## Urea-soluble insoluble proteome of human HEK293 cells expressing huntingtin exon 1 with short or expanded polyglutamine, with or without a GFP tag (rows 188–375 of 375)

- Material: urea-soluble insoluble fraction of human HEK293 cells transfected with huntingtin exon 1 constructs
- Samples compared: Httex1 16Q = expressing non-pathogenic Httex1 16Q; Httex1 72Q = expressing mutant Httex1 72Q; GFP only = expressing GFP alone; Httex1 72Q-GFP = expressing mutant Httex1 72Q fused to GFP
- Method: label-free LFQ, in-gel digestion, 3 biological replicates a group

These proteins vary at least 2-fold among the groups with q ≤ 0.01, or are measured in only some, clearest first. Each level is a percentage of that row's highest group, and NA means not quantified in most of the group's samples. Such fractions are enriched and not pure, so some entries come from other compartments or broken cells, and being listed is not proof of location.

- STX12 – Syntaxin-12: Httex1 16Q = NA, Httex1 72Q = 100, GFP only = NA, Httex1 72Q-GFP = 24
- LSM14B – Protein LSM14 homolog B: Httex1 16Q = NA, Httex1 72Q = 100, GFP only = NA, Httex1 72Q-GFP = 13
- SNX3 – Sorting nexin-3: Httex1 16Q = 17, Httex1 72Q = NA, GFP only = NA, Httex1 72Q-GFP = 100
- HMGN5 – High mobility group nucleosome-binding domain-containing protein 5: Httex1 16Q = 100, Httex1 72Q = 21, GFP only = 70, Httex1 72Q-GFP = 28
- PSAT1 – Phosphoserine aminotransferase: Httex1 16Q = 27, Httex1 72Q = 48, GFP only = 23, Httex1 72Q-GFP = 100
- CDC6 – Cell division control protein 6 homolog: Httex1 16Q = 20, Httex1 72Q = 41, GFP only = 14, Httex1 72Q-GFP = 100
- MAD2L1 – Mitotic spindle assembly checkpoint protein MAD2A: Httex1 16Q = NA, Httex1 72Q = 100, GFP only = 17, Httex1 72Q-GFP = 62
- HELZ – Probable helicase with zinc finger domain: Httex1 16Q = 18, Httex1 72Q = 100, GFP only = 25, Httex1 72Q-GFP = 78
- FAU – FAU ubiquitin like and ribosomal protein S30 fusion: Httex1 16Q = 57, Httex1 72Q = NA, GFP only = 24, Httex1 72Q-GFP = 100
- MAGED2 – Melanoma-associated antigen D2: Httex1 16Q = 14, Httex1 72Q = 43, GFP only = NA, Httex1 72Q-GFP = 100
- ACTR2 – Actin-related protein 2: Httex1 16Q = 28, Httex1 72Q = 60, GFP only = 25, Httex1 72Q-GFP = 100
- PSMA3 – Proteasome subunit alpha type-3: Httex1 16Q = 24, Httex1 72Q = 54, GFP only = 30, Httex1 72Q-GFP = 100
- SPC24 – Kinetochore protein Spc24: Httex1 16Q = NA, Httex1 72Q = 100, GFP only = NA, Httex1 72Q-GFP = 30
- GTF2A1 – Transcription initiation factor IIA subunit 1: Httex1 16Q = NA, Httex1 72Q = 100, GFP only = NA, Httex1 72Q-GFP = 22
- EYA1 – Protein phosphatase EYA1: Httex1 16Q = NA, Httex1 72Q = 100, GFP only = NA, Httex1 72Q-GFP = 23
- NSFL1C – NSFL1 cofactor p47: Httex1 16Q = 28, Httex1 72Q = 100, GFP only = NA, Httex1 72Q-GFP = 20
- SNX9 – Sorting nexin-9: Httex1 16Q = NA, Httex1 72Q = 100, GFP only = 23, Httex1 72Q-GFP = 56
- EPS15 – Epidermal growth factor receptor substrate 15: Httex1 16Q = NA, Httex1 72Q = 100, GFP only = NA, Httex1 72Q-GFP = 20
- PPIH – Peptidyl-prolyl cis-trans isomerase H: Httex1 16Q = 21, Httex1 72Q = 41, GFP only = 52, Httex1 72Q-GFP = 100
- CBS – Cystathionine beta-synthase: Httex1 16Q = 25, Httex1 72Q = 74, GFP only = 25, Httex1 72Q-GFP = 100
- GORASP2 – Golgi reassembly-stacking protein 2: Httex1 16Q = NA, Httex1 72Q = 100, GFP only = NA, Httex1 72Q-GFP = 21
- NFYC – Nuclear transcription factor Y subunit gamma: Httex1 16Q = NA, Httex1 72Q = 100, GFP only = NA, Httex1 72Q-GFP = 26
- NFYA – Nuclear transcription factor Y subunit alpha: Httex1 16Q = NA, Httex1 72Q = 100, GFP only = NA, Httex1 72Q-GFP = 20
- GLE1 – mRNA export factor GLE1: Httex1 16Q = 33, Httex1 72Q = 33, GFP only = 20, Httex1 72Q-GFP = 100
- VPS45 – Vacuolar protein sorting-associated protein 45: Httex1 16Q = NA, Httex1 72Q = 59, GFP only = 17, Httex1 72Q-GFP = 100
- PIK3C2A – Phosphatidylinositol 4-phosphate 3-kinase C2 domain-containing subunit alpha: Httex1 16Q = 27, Httex1 72Q = 51, GFP only = 32, Httex1 72Q-GFP = 100
- NFKB1 – Nuclear factor NF-kappa-B p105 subunit: Httex1 16Q = NA, Httex1 72Q = 100, GFP only = NA, Httex1 72Q-GFP = 24
- SEC24B – Protein transport protein Sec24B: Httex1 16Q = NA, Httex1 72Q = 100, GFP only = NA, Httex1 72Q-GFP = 25
- M6PR – Cation-dependent mannose-6-phosphate receptor: Httex1 16Q = NA, Httex1 72Q = 100, GFP only = NA, Httex1 72Q-GFP = 23
- REL – Proto-oncogene c-Rel: Httex1 16Q = NA, Httex1 72Q = 100, GFP only = NA, Httex1 72Q-GFP = 20
- RBM25 – RNA-binding protein 25: Httex1 16Q = 41, Httex1 72Q = 100, GFP only = 33, Httex1 72Q-GFP = 50
- YIPF5 – Protein YIPF5: Httex1 16Q = NA, Httex1 72Q = 100, GFP only = NA, Httex1 72Q-GFP = 21
- ARGLU1 – Arginine and glutamate-rich protein 1: Httex1 16Q = 100, Httex1 72Q = NA, GFP only = 23, Httex1 72Q-GFP = NA
- TOR1AIP1 – Torsin-1A-interacting protein 1: Httex1 16Q = 21, Httex1 72Q = 100, GFP only = NA, Httex1 72Q-GFP = 39
- CAD – Multifunctional protein CAD: Httex1 16Q = 21, Httex1 72Q = 54, GFP only = 20, Httex1 72Q-GFP = 100
- HNRNPH1 – Heterogeneous nuclear ribonucleoprotein H: Httex1 16Q = 26, Httex1 72Q = 100, GFP only = 35, Httex1 72Q-GFP = 51
- PTK2 – Focal adhesion kinase 1: Httex1 16Q = NA, Httex1 72Q = 100, GFP only = NA, Httex1 72Q-GFP = 23
- TCAF1 – TRPM8 channel-associated factor 1: Httex1 16Q = 24, Httex1 72Q = 58, GFP only = 21, Httex1 72Q-GFP = 100
- NUP214 – Nuclear pore complex protein Nup214: Httex1 16Q = 33, Httex1 72Q = 100, GFP only = 33, Httex1 72Q-GFP = 70
- RETREG3 – Reticulophagy regulator 3: Httex1 16Q = NA, Httex1 72Q = 100, GFP only = NA, Httex1 72Q-GFP = 28
- ATXN2L – Ataxin-2-like protein: Httex1 16Q = 34, Httex1 72Q = 100, GFP only = 24, Httex1 72Q-GFP = 48
- MRPL43 – Large ribosomal subunit protein mL43: Httex1 16Q = 31, Httex1 72Q = 27, GFP only = 31, Httex1 72Q-GFP = 100
- QRICH1 – Transcriptional regulator QRICH1: Httex1 16Q = NA, Httex1 72Q = 100, GFP only = NA, Httex1 72Q-GFP = 25
- CASC3 – Protein CASC3: Httex1 16Q = 42, Httex1 72Q = 100, GFP only = 30, Httex1 72Q-GFP = 38
- WNK1 – Serine/threonine-protein kinase WNK1: Httex1 16Q = NA, Httex1 72Q = 99, GFP only = 19, Httex1 72Q-GFP = 100
- EIF3H – Eukaryotic translation initiation factor 3 subunit H: Httex1 16Q = 54, Httex1 72Q = 100, GFP only = 32, Httex1 72Q-GFP = 77
- SMAP2 – Stromal membrane-associated protein 2: Httex1 16Q = NA, Httex1 72Q = 100, GFP only = NA, Httex1 72Q-GFP = 27
- CDK5 – Cyclin-dependent kinase 5: Httex1 16Q = 26, Httex1 72Q = 100, GFP only = 25, Httex1 72Q-GFP = 91
- AK2 – Adenylate kinase 2, mitochondrial: Httex1 16Q = 31, Httex1 72Q = 56, GFP only = 23, Httex1 72Q-GFP = 100
- MAD1L1 – Mitotic spindle assembly checkpoint protein MAD1: Httex1 16Q = 21, Httex1 72Q = 100, GFP only = 20, Httex1 72Q-GFP = 77
- PRMT1 – Protein arginine N-methyltransferase 1: Httex1 16Q = 29, Httex1 72Q = 71, GFP only = 67, Httex1 72Q-GFP = 100
- SBDS – Ribosome maturation protein SBDS: Httex1 16Q = 26, Httex1 72Q = 42, GFP only = NA, Httex1 72Q-GFP = 100
- HNRNPH2 – Heterogeneous nuclear ribonucleoprotein H2: Httex1 16Q = 25, Httex1 72Q = 100, GFP only = 32, Httex1 72Q-GFP = 37
- DOHH – Deoxyhypusine hydroxylase: Httex1 16Q = NA, Httex1 72Q = 100, GFP only = NA, Httex1 72Q-GFP = 22
- DCTN2 – Dynactin subunit 2: Httex1 16Q = 35, Httex1 72Q = 100, GFP only = NA, Httex1 72Q-GFP = 29
- PKN2 – Serine/threonine-protein kinase N2: Httex1 16Q = NA, Httex1 72Q = 34, GFP only = 24, Httex1 72Q-GFP = 100
- ATXN3 – Ataxin-3: Httex1 16Q = NA, Httex1 72Q = 100, GFP only = NA, Httex1 72Q-GFP = 30
- PNMA1 – Paraneoplastic antigen Ma1: Httex1 16Q = NA, Httex1 72Q = 100, GFP only = NA, Httex1 72Q-GFP = 28
- NIP7 – 60S ribosome subunit biogenesis protein NIP7 homolog: Httex1 16Q = 21, Httex1 72Q = 23, GFP only = 61, Httex1 72Q-GFP = 100
- BAG2 – BAG family molecular chaperone regulator 2: Httex1 16Q = 29, Httex1 72Q = 100, GFP only = 30, Httex1 72Q-GFP = 84
- EIF2S2 – Eukaryotic translation initiation factor 2 subunit 2: Httex1 16Q = 100, Httex1 72Q = 31, GFP only = 39, Httex1 72Q-GFP = 63
- SGTB – Small glutamine-rich tetratricopeptide repeat-containing protein beta: Httex1 16Q = NA, Httex1 72Q = 100, GFP only = NA, Httex1 72Q-GFP = 27
- CTNNBL1 – Beta-catenin-like protein 1: Httex1 16Q = 100, Httex1 72Q = 28, GFP only = 67, Httex1 72Q-GFP = 37
- TDP2 – Tyrosyl-DNA phosphodiesterase 2: Httex1 16Q = NA, Httex1 72Q = 100, GFP only = NA, Httex1 72Q-GFP = 27
- TBCB – Tubulin-folding cofactor B: Httex1 16Q = 36, Httex1 72Q = 100, GFP only = 30, Httex1 72Q-GFP = 61
- SMC4 – Structural maintenance of chromosomes protein 4: Httex1 16Q = 26, Httex1 72Q = 45, GFP only = 22, Httex1 72Q-GFP = 100
- HDLBP – Vigilin: Httex1 16Q = 38, Httex1 72Q = 78, GFP only = 30, Httex1 72Q-GFP = 100
- ZFP36L2 – mRNA decay activator protein ZFP36L2: Httex1 16Q = NA, Httex1 72Q = 100, GFP only = NA, Httex1 72Q-GFP = 31
- CPD – Carboxypeptidase D: Httex1 16Q = NA, Httex1 72Q = 100, GFP only = NA, Httex1 72Q-GFP = 23
- PMVK – Phosphomevalonate kinase: Httex1 16Q = 33, Httex1 72Q = 96, GFP only = 23, Httex1 72Q-GFP = 100
- ZNF281 – Zinc finger protein 281: Httex1 16Q = 32, Httex1 72Q = 100, GFP only = NA, Httex1 72Q-GFP = 27
- PSMA1 – Proteasome subunit alpha type-1: Httex1 16Q = 30, Httex1 72Q = 62, GFP only = 33, Httex1 72Q-GFP = 100
- NCOA2 – Nuclear receptor coactivator 2: Httex1 16Q = NA, Httex1 72Q = 100, GFP only = NA, Httex1 72Q-GFP = 24
- VCP – Transitional endoplasmic reticulum ATPase: Httex1 16Q = 29, Httex1 72Q = 50, GFP only = 39, Httex1 72Q-GFP = 100
- SAR1A – Small COPII coat GTPase SAR1A: Httex1 16Q = 32, Httex1 72Q = 55, GFP only = 29, Httex1 72Q-GFP = 100
- TRMT61A – tRNA (adenine(58)-N(1))-methyltransferase catalytic subunit TRMT61A: Httex1 16Q = 29, Httex1 72Q = 69, GFP only = 24, Httex1 72Q-GFP = 100
- ANAPC7 – Anaphase-promoting complex subunit 7: Httex1 16Q = 27, Httex1 72Q = 60, GFP only = 44, Httex1 72Q-GFP = 100
- CAPRIN1 – Caprin-1: Httex1 16Q = 42, Httex1 72Q = 100, GFP only = 34, Httex1 72Q-GFP = 45
- WDR82 – WD repeat-containing protein 82: Httex1 16Q = 29, Httex1 72Q = 68, GFP only = 72, Httex1 72Q-GFP = 100
- SF3B6 – Splicing factor 3B subunit 6: Httex1 16Q = 34, Httex1 72Q = 44, GFP only = 28, Httex1 72Q-GFP = 100
- NCAPG2 – Condensin-2 complex subunit G2: Httex1 16Q = 29, Httex1 72Q = 41, GFP only = 25, Httex1 72Q-GFP = 100
- STX8 – Syntaxin-8: Httex1 16Q = NA, Httex1 72Q = 100, GFP only = NA, Httex1 72Q-GFP = 28
- EXOSC2 – Exosome complex component RRP4: Httex1 16Q = 31, Httex1 72Q = 86, GFP only = 70, Httex1 72Q-GFP = 100
- FAIM – Fas apoptotic inhibitory molecule 1: Httex1 16Q = NA, Httex1 72Q = 25, GFP only = NA, Httex1 72Q-GFP = 100
- LMNA – Prelamin-A/C: Httex1 16Q = 96, Httex1 72Q = 35, GFP only = 100, Httex1 72Q-GFP = 47
- PUM2 – Pumilio homolog 2: Httex1 16Q = NA, Httex1 72Q = 100, GFP only = NA, Httex1 72Q-GFP = 33
- DDOST – Dolichyl-diphosphooligosaccharide--protein glycosyltransferase 48 kDa subunit: Httex1 16Q = 73, Httex1 72Q = 34, GFP only = 100, Httex1 72Q-GFP = 35
- ANKRD13A – Ankyrin repeat domain-containing protein 13A: Httex1 16Q = NA, Httex1 72Q = 100, GFP only = NA, Httex1 72Q-GFP = 25
- KRR1 – KRR1 small subunit processome component homolog: Httex1 16Q = 75, Httex1 72Q = 36, GFP only = 100, Httex1 72Q-GFP = 49
- NUDT21 – Cleavage and polyadenylation specificity factor subunit 5: Httex1 16Q = 79, Httex1 72Q = 32, GFP only = 100, Httex1 72Q-GFP = 73
- EYA4 – Protein phosphatase EYA4: Httex1 16Q = NA, Httex1 72Q = 100, GFP only = NA, Httex1 72Q-GFP = 32
- GIPC1 – PDZ domain-containing protein GIPC1: Httex1 16Q = 33, Httex1 72Q = 40, GFP only = 33, Httex1 72Q-GFP = 100
- CCDC50 – Coiled-coil domain-containing protein 50: Httex1 16Q = NA, Httex1 72Q = 100, GFP only = NA, Httex1 72Q-GFP = 32
- HP1BP3 – Heterochromatin protein 1-binding protein 3: Httex1 16Q = 100, Httex1 72Q = 30, GFP only = 74, Httex1 72Q-GFP = 39
- NOP14 – Nucleolar protein 14: Httex1 16Q = 100, Httex1 72Q = 36, GFP only = 76, Httex1 72Q-GFP = 61
- CSTF2 – Cleavage stimulation factor subunit 2: Httex1 16Q = 32, Httex1 72Q = 100, GFP only = 36, Httex1 72Q-GFP = 57
- YIF1B – Protein YIF1B: Httex1 16Q = NA, Httex1 72Q = 100, GFP only = NA, Httex1 72Q-GFP = 27
- STX10 – Syntaxin-10: Httex1 16Q = NA, Httex1 72Q = 100, GFP only = NA, Httex1 72Q-GFP = 33
- SEPTIN9 – Septin-9: Httex1 16Q = NA, Httex1 72Q = 100, GFP only = NA, Httex1 72Q-GFP = 41
- GTF2F2 – General transcription factor IIF subunit 2: Httex1 16Q = NA, Httex1 72Q = 30, GFP only = NA, Httex1 72Q-GFP = 100
- EIF4G1 – Eukaryotic translation initiation factor 4 gamma 1: Httex1 16Q = 49, Httex1 72Q = 65, GFP only = 34, Httex1 72Q-GFP = 100
- DPH1 – 2-(3-amino-3-carboxypropyl)histidine synthase subunit 1: Httex1 16Q = NA, Httex1 72Q = 29, GFP only = NA, Httex1 72Q-GFP = 100
- EMD – Emerin: Httex1 16Q = 32, Httex1 72Q = 100, GFP only = 37, Httex1 72Q-GFP = 44
- SEH1L – Nucleoporin SEH1: Httex1 16Q = 29, Httex1 72Q = 100, GFP only = NA, Httex1 72Q-GFP = 59
- PLIN3 – Perilipin-3: Httex1 16Q = NA, Httex1 72Q = 100, GFP only = NA, Httex1 72Q-GFP = 35
- YWHAB – 14-3-3 protein beta/alpha: Httex1 16Q = 100, Httex1 72Q = 55, GFP only = 32, Httex1 72Q-GFP = 59
- DDRGK1 – DDRGK domain-containing protein 1: Httex1 16Q = NA, Httex1 72Q = 100, GFP only = NA, Httex1 72Q-GFP = 34
- NDUFS3 – NADH dehydrogenase [ubiquinone] iron-sulfur protein 3, mitochondrial: Httex1 16Q = 30, Httex1 72Q = 50, GFP only = 40, Httex1 72Q-GFP = 100
- DDX20 – Probable ATP-dependent RNA helicase DDX20: Httex1 16Q = 36, Httex1 72Q = 100, GFP only = 50, Httex1 72Q-GFP = 92
- MRTFB – Myocardin-related transcription factor B: Httex1 16Q = NA, Httex1 72Q = 100, GFP only = NA, Httex1 72Q-GFP = 31
- NSMCE2 – E3 SUMO-protein ligase NSE2: Httex1 16Q = 34, Httex1 72Q = 100, GFP only = NA, Httex1 72Q-GFP = 54
- EIF4H – Eukaryotic translation initiation factor 4H: Httex1 16Q = 63, Httex1 72Q = 54, GFP only = 39, Httex1 72Q-GFP = 100
- RBM14 – RNA-binding protein 14: Httex1 16Q = 48, Httex1 72Q = 100, GFP only = 42, Httex1 72Q-GFP = 76
- MAPRE2 – Microtubule-associated protein RP/EB family member 2: Httex1 16Q = NA, Httex1 72Q = 39, GFP only = NA, Httex1 72Q-GFP = 100
- UBAP1 – Ubiquitin-associated protein 1: Httex1 16Q = NA, Httex1 72Q = 100, GFP only = NA, Httex1 72Q-GFP = 32
- HUWE1 – E3 ubiquitin-protein ligase HUWE1: Httex1 16Q = 43, Httex1 72Q = 90, GFP only = 37, Httex1 72Q-GFP = 100
- NUP62 – Nuclear pore glycoprotein p62: Httex1 16Q = 39, Httex1 72Q = 100, GFP only = 36, Httex1 72Q-GFP = 77
- PSMD12 – 26S proteasome non-ATPase regulatory subunit 12: Httex1 16Q = 83, Httex1 72Q = 73, GFP only = 32, Httex1 72Q-GFP = 100
- CDK4 – Cyclin-dependent kinase 4: Httex1 16Q = 33, Httex1 72Q = 79, GFP only = NA, Httex1 72Q-GFP = 100
- TRAFD1 – TRAF-type zinc finger domain-containing protein 1: Httex1 16Q = NA, Httex1 72Q = 100, GFP only = NA, Httex1 72Q-GFP = 32
- AMOT – Angiomotin: Httex1 16Q = 43, Httex1 72Q = 88, GFP only = 43, Httex1 72Q-GFP = 100
- TFG – Protein TFG: Httex1 16Q = NA, Httex1 72Q = 100, GFP only = NA, Httex1 72Q-GFP = 35
- FBXO7 – F-box only protein 7: Httex1 16Q = NA, Httex1 72Q = 37, GFP only = NA, Httex1 72Q-GFP = 100
- RELA – Transcription factor p65: Httex1 16Q = NA, Httex1 72Q = 100, GFP only = NA, Httex1 72Q-GFP = 36
- PCNT – Pericentrin: Httex1 16Q = 36, Httex1 72Q = 82, GFP only = 32, Httex1 72Q-GFP = 100
- LMNB2 – Lamin-B2: Httex1 16Q = 93, Httex1 72Q = 42, GFP only = 100, Httex1 72Q-GFP = 49
- KHSRP – Far upstream element-binding protein 2: Httex1 16Q = 47, Httex1 72Q = 100, GFP only = 47, Httex1 72Q-GFP = 34
- ABCE1 – ATP-binding cassette sub-family E member 1: Httex1 16Q = 57, Httex1 72Q = 75, GFP only = 41, Httex1 72Q-GFP = 100
- RPL11 – Large ribosomal subunit protein uL5: Httex1 16Q = 33, Httex1 72Q = 72, GFP only = 47, Httex1 72Q-GFP = 100
- PHB1 – Prohibitin 1: Httex1 16Q = 33, Httex1 72Q = 46, GFP only = 37, Httex1 72Q-GFP = 100
- SF1 – Splicing factor 1: Httex1 16Q = 60, Httex1 72Q = 100, GFP only = 50, Httex1 72Q-GFP = 39
- TOP3A – DNA topoisomerase 3-alpha: Httex1 16Q = 34, Httex1 72Q = 100, GFP only = 43, Httex1 72Q-GFP = 56
- MACROH2A1 – Core histone macro-H2A.1: Httex1 16Q = 88, Httex1 72Q = 43, GFP only = 100, Httex1 72Q-GFP = 56
- LMNB1 – Lamin-B1: Httex1 16Q = 100, Httex1 72Q = 39, GFP only = 96, Httex1 72Q-GFP = 48
- MSI2 – RNA-binding protein Musashi homolog 2: Httex1 16Q = 34, Httex1 72Q = 100, GFP only = NA, Httex1 72Q-GFP = 38
- NCAPD2 – Condensin complex subunit 1: Httex1 16Q = 51, Httex1 72Q = 60, GFP only = 37, Httex1 72Q-GFP = 100
- RBMX – RNA-binding motif protein, X chromosome: Httex1 16Q = 100, Httex1 72Q = 44, GFP only = 92, Httex1 72Q-GFP = 52
- ELP1 – Elongator complex protein 1: Httex1 16Q = 40, Httex1 72Q = 100, GFP only = 39, Httex1 72Q-GFP = 84
- CCAR1 – Cell division cycle and apoptosis regulator protein 1: Httex1 16Q = 64, Httex1 72Q = 100, GFP only = 40, Httex1 72Q-GFP = 51
- PKP2 – Plakophilin-2: Httex1 16Q = 37, Httex1 72Q = 41, GFP only = 56, Httex1 72Q-GFP = 100
- CDC23 – Cell division cycle protein 23 homolog: Httex1 16Q = 37, Httex1 72Q = 54, GFP only = 44, Httex1 72Q-GFP = 100
- CNOT4 – CCR4-NOT transcription complex subunit 4: Httex1 16Q = NA, Httex1 72Q = 100, GFP only = NA, Httex1 72Q-GFP = 37
- NCAPG – Condensin complex subunit 3: Httex1 16Q = 46, Httex1 72Q = 75, GFP only = 37, Httex1 72Q-GFP = 100
- SEC24C – Protein transport protein Sec24C: Httex1 16Q = NA, Httex1 72Q = 100, GFP only = NA, Httex1 72Q-GFP = 43
- SAFB2 – Scaffold attachment factor B2: Httex1 16Q = 100, Httex1 72Q = 39, GFP only = 63, Httex1 72Q-GFP = 46
- SEC23B – Protein transport protein Sec23B: Httex1 16Q = NA, Httex1 72Q = 100, GFP only = NA, Httex1 72Q-GFP = 48
- SRSF5 – Serine/arginine-rich splicing factor 5: Httex1 16Q = 39, Httex1 72Q = NA, GFP only = NA, Httex1 72Q-GFP = 100
- HNRNPD – Heterogeneous nuclear ribonucleoprotein D0: Httex1 16Q = 92, Httex1 72Q = 45, GFP only = 100, Httex1 72Q-GFP = 66
- SEPTIN8 – Septin-8: Httex1 16Q = NA, Httex1 72Q = 100, GFP only = NA, Httex1 72Q-GFP = 39
- EPS15L1 – Epidermal growth factor receptor substrate 15-like 1: Httex1 16Q = NA, Httex1 72Q = 100, GFP only = NA, Httex1 72Q-GFP = 41
- ADNP – Activity-dependent neuroprotector homeobox protein: Httex1 16Q = 100, Httex1 72Q = 40, GFP only = 51, Httex1 72Q-GFP = 50
- RBM7 – RNA-binding protein 7: Httex1 16Q = 45, Httex1 72Q = 100, GFP only = 42, Httex1 72Q-GFP = 93
- SF3A3 – Splicing factor 3A subunit 3: Httex1 16Q = 100, Httex1 72Q = 44, GFP only = 84, Httex1 72Q-GFP = 65
- CIZ1 – Cip1-interacting zinc finger protein: Httex1 16Q = 58, Httex1 72Q = 100, GFP only = 46, Httex1 72Q-GFP = 46
- HDDC2 – 5'-deoxynucleotidase HDDC2: Httex1 16Q = NA, Httex1 72Q = 100, GFP only = NA, Httex1 72Q-GFP = 41
- G3BP1 – Ras GTPase-activating protein-binding protein 1: Httex1 16Q = 100, Httex1 72Q = 45, GFP only = 69, Httex1 72Q-GFP = 53
- MDH1 – Malate dehydrogenase, cytoplasmic: Httex1 16Q = NA, Httex1 72Q = 100, GFP only = NA, Httex1 72Q-GFP = 43
- RRS1 – Ribosome biogenesis regulatory protein homolog: Httex1 16Q = 78, Httex1 72Q = 45, GFP only = 100, Httex1 72Q-GFP = 54
- NCOA5 – Nuclear receptor coactivator 5: Httex1 16Q = 100, Httex1 72Q = 55, GFP only = 98, Httex1 72Q-GFP = 46
- ARMC6 – Armadillo repeat-containing protein 6: Httex1 16Q = NA, Httex1 72Q = 100, GFP only = NA, Httex1 72Q-GFP = 48
- OCRL – Inositol polyphosphate 5-phosphatase OCRL: Httex1 16Q = NA, Httex1 72Q = 42, GFP only = NA, Httex1 72Q-GFP = 100
- RNF2 – E3 ubiquitin-protein ligase RING2: Httex1 16Q = 100, Httex1 72Q = 47, GFP only = 56, Httex1 72Q-GFP = 44
- SCAMP3 – Secretory carrier-associated membrane protein 3: Httex1 16Q = NA, Httex1 72Q = 100, GFP only = NA, Httex1 72Q-GFP = 45
- SON – Protein SON: Httex1 16Q = 49, Httex1 72Q = 100, GFP only = 53, Httex1 72Q-GFP = 51
- PDS5B – Sister chromatid cohesion protein PDS5 homolog B: Httex1 16Q = 100, Httex1 72Q = 47, GFP only = 68, Httex1 72Q-GFP = 52
- GNL2 – Nucleolar GTP-binding protein 2: Httex1 16Q = 100, Httex1 72Q = 48, GFP only = 60, Httex1 72Q-GFP = 47
- RCL1 – RNA 3'-terminal phosphate cyclase-like protein: Httex1 16Q = 75, Httex1 72Q = 45, GFP only = 100, Httex1 72Q-GFP = 58
- PARP1 – Poly [ADP-ribose] polymerase 1: Httex1 16Q = 100, Httex1 72Q = 48, GFP only = 70, Httex1 72Q-GFP = 60
- VRK1 – Serine/threonine-protein kinase VRK1: Httex1 16Q = 93, Httex1 72Q = 51, GFP only = 100, Httex1 72Q-GFP = 44
- HNRNPA2B1 – Heterogeneous nuclear ribonucleoproteins A2/B1: Httex1 16Q = 90, Httex1 72Q = 44, GFP only = 100, Httex1 72Q-GFP = 62
- RBM39 – RNA-binding protein 39: Httex1 16Q = 72, Httex1 72Q = 100, GFP only = 74, Httex1 72Q-GFP = 48
- HNRNPK – Heterogeneous nuclear ribonucleoprotein K: Httex1 16Q = 100, Httex1 72Q = 50, GFP only = 97, Httex1 72Q-GFP = 54
- EBNA1BP2 – Probable rRNA-processing protein EBP2: Httex1 16Q = 69, Httex1 72Q = 46, GFP only = 100, Httex1 72Q-GFP = 67
- DEK – Protein DEK: Httex1 16Q = 94, Httex1 72Q = 50, GFP only = 100, Httex1 72Q-GFP = 58
- CBX3 – Chromobox protein homolog 3: Httex1 16Q = 68, Httex1 72Q = 46, GFP only = 100, Httex1 72Q-GFP = 96
- DDX47 – Probable ATP-dependent RNA helicase DDX47: Httex1 16Q = 84, Httex1 72Q = 48, GFP only = 100, Httex1 72Q-GFP = 48
- MCM5 – DNA replication licensing factor MCM5: Httex1 16Q = 72, Httex1 72Q = 48, GFP only = 100, Httex1 72Q-GFP = 77
- MACROH2A2 – Core histone macro-H2A.2: Httex1 16Q = 82, Httex1 72Q = 50, GFP only = 100, Httex1 72Q-GFP = 74
- XRCC6 – X-ray repair cross-complementing protein 6: Httex1 16Q = 100, Httex1 72Q = 60, GFP only = 85, Httex1 72Q-GFP = 49
- NOP2 – 28S rRNA (cytosine(4447)-C(5))-methyltransferase: Httex1 16Q = 100, Httex1 72Q = 47, GFP only = 65, Httex1 72Q-GFP = 52
- NUMA1 – Nuclear mitotic apparatus protein 1: Httex1 16Q = 100, Httex1 72Q = 49, GFP only = 88, Httex1 72Q-GFP = 57
- THRAP3 – Thyroid hormone receptor-associated protein 3: Httex1 16Q = 100, Httex1 72Q = 48, GFP only = 66, Httex1 72Q-GFP = 56
- DRG1 – Developmentally-regulated GTP-binding protein 1: Httex1 16Q = 60, Httex1 72Q = 49, GFP only = 47, Httex1 72Q-GFP = 100
- HNRNPU – Heterogeneous nuclear ribonucleoprotein U: Httex1 16Q = 100, Httex1 72Q = 47, GFP only = 63, Httex1 72Q-GFP = 56
- RALY – RNA-binding protein Raly: Httex1 16Q = 97, Httex1 72Q = 48, GFP only = 100, Httex1 72Q-GFP = 78
- BCLAF1 – Bcl-2-associated transcription factor 1: Httex1 16Q = 100, Httex1 72Q = 48, GFP only = 71, Httex1 72Q-GFP = 60
- KIF7 – Kinesin-like protein KIF7: Httex1 16Q = 57, Httex1 72Q = 67, GFP only = 49, Httex1 72Q-GFP = 100
- YTHDC1 – YTH domain-containing family protein: Httex1 16Q = 100, Httex1 72Q = 54, GFP only = 81, Httex1 72Q-GFP = 49